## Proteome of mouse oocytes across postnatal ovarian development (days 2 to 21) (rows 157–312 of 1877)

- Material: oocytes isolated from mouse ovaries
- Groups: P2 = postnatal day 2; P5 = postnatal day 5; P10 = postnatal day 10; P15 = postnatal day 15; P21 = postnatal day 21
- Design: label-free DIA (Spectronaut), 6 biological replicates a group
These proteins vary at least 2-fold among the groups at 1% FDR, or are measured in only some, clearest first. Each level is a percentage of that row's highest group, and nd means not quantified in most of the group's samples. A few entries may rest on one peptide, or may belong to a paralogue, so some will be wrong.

- Acot8 [P58137]  P2 = 8, P5 = 43, P10 = 60, P15 = 76, P21 = 100
- Msh2 [P43247]  P2 = 100, P5 = 24, P10 = 16, P15 = 9, P21 = 10
- Hnrnpa0 [Q9CX86]  P2 = 87, P5 = 94, P10 = 100, P15 = 17, P21 = 4
- Elmod2 [Q8BGF6]  P2 = 12, P5 = 44, P10 = 62, P15 = 100, P21 = 74
- Ski [B1AUF1]  P2 = 11, P5 = 52, P10 = 63, P15 = 100, P21 = 98
- Cenpv [Q9CXS4]  P2 = 100, P5 = 93, P10 = 73, P15 = 16, P21 = 5
- Taldo1 [Q93092]  P2 = 100, P5 = 45, P10 = 27, P15 = 14, P21 = 11
- Mindy3 [Q9CV28]  P2 = 5, P5 = 30, P10 = 48, P15 = 100, P21 = 91
- Dcaf11 [Q91VU6]  P2 = 11, P5 = 25, P10 = 37, P15 = 96, P21 = 100
- Psip1 [Q99JF8]  P2 = 100, P5 = 68, P10 = 63, P15 = 17, P21 = 9
- Prep [Q9QUR6]  P2 = 100, P5 = 34, P10 = 20, P15 = 15, P21 = 7
- H2bc7/H2bc9/H2bc4/… [P10853]  P2 = 100, P5 = 17, P10 = 12, P15 = 9, P21 = 8
- Polr2g [P62488]  P2 = 5, P5 = 6, P10 = 15, P15 = 70, P21 = 100
- Pabpc4 [A3KFU8]  P2 = 14, P5 = 88, P10 = 100, P15 = 51, P21 = 45
- Aldoa [P05064]  P2 = 13, P5 = 55, P10 = 76, P15 = 100, P21 = 87
- Rab3gap1 [Q80UJ7]  P2 = 12, P5 = 30, P10 = 35, P15 = 88, P21 = 100
- Pex14 [Q9R0A0]  P2 = 9, P5 = 30, P10 = 37, P15 = 74, P21 = 100
- Snrnp70 [Q62376]  P2 = 100, P5 = 56, P10 = 45, P15 = 15, P21 = 11
- Ewsr1 [Q61545]  P2 = 100, P5 = 59, P10 = 65, P15 = 21, P21 = 7
- Gstt2 [Q61133]  P2 = 10, P5 = 51, P10 = 61, P15 = 100, P21 = 91
- Tubb3 [Q9ERD7]  P2 = 9, P5 = 37, P10 = 62, P15 = 94, P21 = 100
- Optn [Q8K3K8]  P2 = 8, P5 = 96, P10 = 100, P15 = 24, P21 = 12
- Paip2b [Q91W45]  P2 = 9, P5 = 89, P10 = 100, P15 = 73, P21 = 74
- Myh11 [A0A338P6K2]  P2 = 11, P5 = 26, P10 = 50, P15 = 87, P21 = 100
- Hnrnpr [Q8VHM5]  P2 = 100, P5 = 35, P10 = 29, P15 = 8, P21 = 7
- Mdc1 [Q5PSV9]  P2 = 100, P5 = 80, P10 = 51, P15 = 17, P21 = 12
- Cmc2 [Q8K199]  P2 = 100, P5 = 52, P10 = 26, P15 = 8, P21 = 11
- Kiss1 [Q6Y4S4]  P2 = 3, P5 = 18, P10 = 38, P15 = 86, P21 = 100
- Rbpms2 [Q9CWY6]  P2 = 10, P5 = 46, P10 = 49, P15 = 72, P21 = 100
- Gda [Q9R111]  P2 = 11, P5 = 46, P10 = 61, P15 = 85, P21 = 100
- Tacc2 [E9Q8T1]  P2 = 2, P5 = 29, P10 = 43, P15 = 79, P21 = 100
- Ero1b [Q8R2E9]  P2 = 19, P5 = 17, P10 = 8, P15 = 66, P21 = 100
- Cnn3 [Q9DAW9]  P2 = 6, P5 = 22, P10 = 36, P15 = 100, P21 = 58
- Rab3gap2 [E9QKE4]  P2 = 14, P5 = 35, P10 = 44, P15 = 90, P21 = 100
- Aspscr1 [Q8VBT9]  P2 = 16, P5 = 38, P10 = 62, P15 = 96, P21 = 100
- Hmgb1 [A0A0J9YUZ4]  P2 = 100, P5 = 48, P10 = 45, P15 = 16, P21 = 9
- Ybx3 [Q9JKB3]  P2 = 13, P5 = 64, P10 = 100, P15 = 61, P21 = 48
- Hnrnpa2b1 [O88569]  P2 = 100, P5 = 50, P10 = 40, P15 = 16, P21 = 13
- Rnf114 [Q9ET26]  P2 = 13, P5 = 30, P10 = 33, P15 = 76, P21 = 100
- Bub1b [Q9Z1S0]  P2 = 8, P5 = 27, P10 = 55, P15 = 92, P21 = 100
- Set [Q9EQU5]  P2 = 100, P5 = 77, P10 = 61, P15 = 21, P21 = 14
- Lap3 [Q9CPY7]  P2 = 100, P5 = 32, P10 = 18, P15 = 8, P21 = 10
- Hsp90b1 [P08113]  P2 = 16, P5 = 56, P10 = 77, P15 = 88, P21 = 100
- Gnai3 [Q9DC51]  P2 = 13, P5 = 32, P10 = 44, P15 = 100, P21 = 96
- Elavl1 [P70372]  P2 = 100, P5 = 46, P10 = 32, P15 = 16, P21 = 8
- Nexn [Q7TPW1]  P2 = 14, P5 = 49, P10 = 75, P15 = 100, P21 = 95
- Tubb5 [P99024]  P2 = 13, P5 = 34, P10 = 56, P15 = 95, P21 = 100
- Atl1 [Q8BH66]  P2 = 14, P5 = 36, P10 = 55, P15 = 85, P21 = 100
- Nopchap1 [Q9CX66]  P2 = 6, P5 = 41, P10 = 40, P15 = 85, P21 = 100
- Apoe [P08226]  P2 = 5, P5 = 8, P10 = 29, P15 = 100, P21 = 97
- Eloc [P83940]  P2 = 14, P5 = 22, P10 = 32, P15 = 84, P21 = 100
- Zfand6 [Q9DCH6]  P2 = 12, P5 = 79, P10 = 100, P15 = 47, P21 = 23
- Ube2k [P61087]  P2 = 15, P5 = 32, P10 = 52, P15 = 100, P21 = 100
- Myo10 [F8VQB6]  P2 = 14, P5 = 59, P10 = 65, P15 = 79, P21 = 100
- Pik3r1 [P26450]  P2 = 10, P5 = 36, P10 = 51, P15 = 85, P21 = 100
- Plaa [P27612]  P2 = 17, P5 = 31, P10 = 48, P15 = 90, P21 = 100
- Myo5b [P21271]  P2 = 14, P5 = 91, P10 = 100, P15 = 73, P21 = 86
- H2ac4/H2ac6/H2ac7/… [C0HKE1]  P2 = 100, P5 = 13, P10 = 12, P15 = 7, P21 = 7
- Acadl [P51174]  P2 = 100, P5 = 41, P10 = 20, P15 = 11, P21 = 7
- Hnrnpab [Q99020]  P2 = 100, P5 = 80, P10 = 62, P15 = 18, P21 = 14
- Ddx4 [Q3V086]  P2 = 13, P5 = 80, P10 = 100, P15 = 29, P21 = 18
- Agps [Q8C0I1]  P2 = 10, P5 = 46, P10 = 63, P15 = 91, P21 = 100
- Fscn1 [Q61553]  P2 = 5, P5 = 11, P10 = 32, P15 = 100, P21 = 64
- U2af2 [P26369]  P2 = 100, P5 = 65, P10 = 47, P15 = 20, P21 = 12
- Prdx1 [P35700]  P2 = 14, P5 = 37, P10 = 63, P15 = 100, P21 = 100
- Cirbp [P60824]  P2 = 100, P5 = 32, P10 = 41, P15 = 16, P21 = 9
- Hmgn2 [P09602]  P2 = 100, P5 = 65, P10 = 41, P15 = 11, P21 = 5
- Nsf [P46460]  P2 = 13, P5 = 34, P10 = 34, P15 = 91, P21 = 100
- Hnrnph2 [P70333]  P2 = 100, P5 = 51, P10 = 33, P15 = 17, P21 = 12
- Gnb4 [P29387]  P2 = 4, P5 = 36, P10 = 55, P15 = 90, P21 = 100
- Gys1 [Q9Z1E4]  P2 = 5, P5 = 36, P10 = 49, P15 = 97, P21 = 100
- Lpin2 [Q99PI5]  P2 = 9, P5 = 20, P10 = 29, P15 = 84, P21 = 100
- Pdcd4 [Q61823]  P2 = 100, P5 = 25, P10 = 21, P15 = 7, P21 = 2
- Mtus1 [Q5HZI1]  P2 = 11, P5 = 95, P10 = 100, P15 = 74, P21 = 71
- Shmt1 [P50431]  P2 = 100, P5 = 33, P10 = 22, P15 = 15, P21 = 6
- Spag1 [Q80ZX8]  P2 = 9, P5 = 36, P10 = 67, P15 = 91, P21 = 100
- Diaph1 [E9PV41]  P2 = 15, P5 = 21, P10 = 26, P15 = 78, P21 = 100
- Tnfaip8 [D3YWJ5]  P2 = 7, P5 = 14, P10 = 16, P15 = 75, P21 = 100
- Ckb [Q04447]  P2 = 10, P5 = 87, P10 = 91, P15 = 63, P21 = 100
- Btrc [Q3ULA2]  P2 = 13, P5 = 35, P10 = 56, P15 = 100, P21 = 95
- Tpm3 [E9Q7Q3]  P2 = 13, P5 = 11, P10 = 17, P15 = 100, P21 = 75
- Sf3a1 [Q8K4Z5]  P2 = 100, P5 = 43, P10 = 32, P15 = 16, P21 = 13
- Snx6 [Q6P8X1]  P2 = 100, P5 = 33, P10 = 21, P15 = 10, P21 = 11
- Mdm4 [O35618]  P2 = 9, P5 = 24, P10 = 63, P15 = 94, P21 = 100
- Rap2b [P61226]  P2 = 9, P5 = 5, P10 = 22, P15 = 100, P21 = 46
- Sf3b1 [G5E866]  P2 = 100, P5 = 60, P10 = 46, P15 = 20, P21 = 16
- Ahsa1 [Q8BK64]  P2 = 14, P5 = 37, P10 = 45, P15 = 79, P21 = 100
- Ap1m2 [Q9WVP1]  P2 = 15, P5 = 24, P10 = 27, P15 = 85, P21 = 100
- Ybx2 [B2RUF0]  P2 = 15, P5 = 37, P10 = 77, P15 = 97, P21 = 100
- Sf1 [Q64213]  P2 = 100, P5 = 59, P10 = 40, P15 = 15, P21 = 8
- Ilf3 [Q9Z1X4]  P2 = 100, P5 = 57, P10 = 56, P15 = 26, P21 = 11
- Tax1bp1 [Q3UKC1]  P2 = 14, P5 = 96, P10 = 100, P15 = 56, P21 = 48
- Pex5 [O09012]  P2 = 11, P5 = 63, P10 = 100, P15 = 55, P21 = 76
- Marcks [P26645]  P2 = 3, P5 = 8, P10 = 28, P15 = 100, P21 = 40
- Kpna2 [P52293]  P2 = 14, P5 = 28, P10 = 41, P15 = 73, P21 = 100
- Ddx46 [Q569Z5]  P2 = 100, P5 = 61, P10 = 46, P15 = 21, P21 = 17
- Anxa6 [P14824]  P2 = 9, P5 = 27, P10 = 42, P15 = 74, P21 = 100
- Jpt2 [Q6PGH2]  P2 = 14, P5 = 65, P10 = 100, P15 = 90, P21 = 81
- Gnai2 [P08752]  P2 = 13, P5 = 29, P10 = 34, P15 = 75, P21 = 100
- Dhx9 [E9QNN1]  P2 = 100, P5 = 54, P10 = 40, P15 = 22, P21 = 15
- Myg1 [Q9JK81]  P2 = 100, P5 = 91, P10 = 73, P15 = 17, P21 = 11
- Fermt2 [Q8CIB5]  P2 = 17, P5 = 70, P10 = 100, P15 = 70, P21 = 60
- Igf2bp2 [Q5SF07]  P2 = 16, P5 = 42, P10 = 68, P15 = 82, P21 = 100
- Hnrnpdl [D3YTQ3]  P2 = 100, P5 = 43, P10 = 29, P15 = 15, P21 = 10
- Hnrnpm [Q9D0E1]  P2 = 100, P5 = 65, P10 = 59, P15 = 24, P21 = 14
- Ywhag [P61982]  P2 = 15, P5 = 38, P10 = 51, P15 = 76, P21 = 100
- Tuba1b [P05213]  P2 = 10, P5 = 28, P10 = 49, P15 = 66, P21 = 100
- Ctps2 [P70303]  P2 = 11, P5 = 15, P10 = 46, P15 = 100, P21 = 75
- Fmnl3 [Q6ZPF4]  P2 = 20, P5 = 89, P10 = 94, P15 = 80, P21 = 100
- FAM120A [Q6A0A9]  P2 = 42, P5 = 100, P10 = 96, P15 = 17, P21 = 12
- Supt5h [O55201]  P2 = 100, P5 = 39, P10 = 31, P15 = 14, P21 = 10
- Tyms [P07607]  P2 = 15, P5 = 58, P10 = 100, P15 = 100, P21 = 73
- Pkm [P52480]  P2 = 22, P5 = 32, P10 = 48, P15 = 94, P21 = 100
- Nsun2 [Q1HFZ0]  P2 = 100, P5 = 55, P10 = 33, P15 = 15, P21 = 14
- Ecpas [Q6PDI5]  P2 = 21, P5 = 35, P10 = 53, P15 = 91, P21 = 100
- Ddx19a [Q61655]  P2 = 20, P5 = 41, P10 = 53, P15 = 92, P21 = 100
- Scp2 [P32020]  P2 = 14, P5 = 45, P10 = 60, P15 = 93, P21 = 100
- Tsc22d1 [P62500]  P2 = 5, P5 = 9, P10 = 11, P15 = 75, P21 = 100
- Slc3a2 [P10852]  P2 = 13, P5 = 18, P10 = 31, P15 = 100, P21 = 80
- Phgdh [Q61753]  P2 = 100, P5 = 95, P10 = 50, P15 = 26, P21 = 10
- Gmds [Q8K0C9]  P2 = 18, P5 = 28, P10 = 44, P15 = 95, P21 = 100
- Fbl [P35550]  P2 = 100, P5 = 42, P10 = 32, P15 = 17, P21 = 17
- Ipo9 [Q91YE6]  P2 = 16, P5 = 25, P10 = 35, P15 = 100, P21 = 98
- Ttc9c [Q810A3]  P2 = 19, P5 = 44, P10 = 55, P15 = 100, P21 = 95
- Afg3l2 [Q8JZQ2]  P2 = 32, P5 = 21, P10 = 22, P15 = 70, P21 = 100
- Dut [Q9CQ43]  P2 = 100, P5 = 14, P10 = 9, P15 = 11, P21 = 12
- Hmga1 [P17095]  P2 = 100, P5 = 34, P10 = 21, P15 = 14, P21 = 8
- Adss2 [P46664]  P2 = 18, P5 = 69, P10 = 100, P15 = 63, P21 = 61
- Nop56 [Q9D6Z1]  P2 = 100, P5 = 38, P10 = 27, P15 = 16, P21 = 11
- Ilf2 [Q9CXY6]  P2 = 100, P5 = 56, P10 = 50, P15 = 24, P21 = 10
- Dynll2 [Q9D0M5]  P2 = 11, P5 = 37, P10 = 68, P15 = 93, P21 = 100
- Dtx2 [Q8R3P2]  P2 = 18, P5 = 18, P10 = 22, P15 = 91, P21 = 100
- Pi4k2a [Q2TBE6]  P2 = 17, P5 = 57, P10 = 79, P15 = 100, P21 = 95
- Ublcp1 [Q8BGR9]  P2 = 100, P5 = 62, P10 = 60, P15 = 29, P21 = 16
- Rps27l [Q6ZWY3]  P2 = 100, P5 = 44, P10 = 29, P15 = 13, P21 = 12
- AU015836 [B2RUM3]  P2 = 14, P5 = 25, P10 = 32, P15 = 82, P21 = 100
- Hsp90aa1 [P07901]  P2 = 19, P5 = 58, P10 = 75, P15 = 79, P21 = 100
- Wwc2 [Q6NXJ0]  P2 = 15, P5 = 56, P10 = 58, P15 = 88, P21 = 100
- Atg12 [Q9CQY1]  P2 = 10, P5 = 31, P10 = 39, P15 = 60, P21 = 100
- Slc11a2 [P49282]  P2 = 9, P5 = 43, P10 = 59, P15 = 100, P21 = 81
- Rbm17 [Q8JZX4]  P2 = 100, P5 = 53, P10 = 49, P15 = 17, P21 = 10
- Map3k4 [O08648]  P2 = 49, P5 = 100, P10 = 91, P15 = 24, P21 = 16
- Igf2r [Q07113]  P2 = 100, P5 = 23, P10 = 18, P15 = 16, P21 = 24
- Rbm3 [O89086]  P2 = 100, P5 = 60, P10 = 55, P15 = 16, P21 = 7
- Hnrnpl [Q8R081]  P2 = 100, P5 = 51, P10 = 43, P15 = 24, P21 = 15
- Jpt1 [P97825]  P2 = 17, P5 = 44, P10 = 59, P15 = 98, P21 = 100
- Chek1 [O35280]  P2 = 14, P5 = 29, P10 = 32, P15 = 99, P21 = 100
- Dhx15 [O35286]  P2 = 100, P5 = 65, P10 = 55, P15 = 26, P21 = 19
- Tubb4b [P68372]  P2 = 16, P5 = 36, P10 = 51, P15 = 79, P21 = 100
- Limd2 [Q8BGB5]  P2 = 7, P5 = 44, P10 = 63, P15 = 86, P21 = 100
- Rbm14 [Q8C2Q3]  P2 = 100, P5 = 56, P10 = 40, P15 = 18, P21 = 13
- Ppm1g [Q61074]  P2 = 100, P5 = 78, P10 = 76, P15 = 23, P21 = 14
- Ufc1 [Q9CR09]  P2 = 100, P5 = 48, P10 = 31, P15 = 18, P21 = 12
- Hnrnph1 [O35737]  P2 = 100, P5 = 71, P10 = 39, P15 = 15, P21 = 9
- Ezhip [B1B0V2]  P2 = 14, P5 = 100, P10 = 99, P15 = 83, P21 = 45
- Romo1 [P60603]  P2 = 11, P5 = 29, P10 = 43, P15 = 77, P21 = 100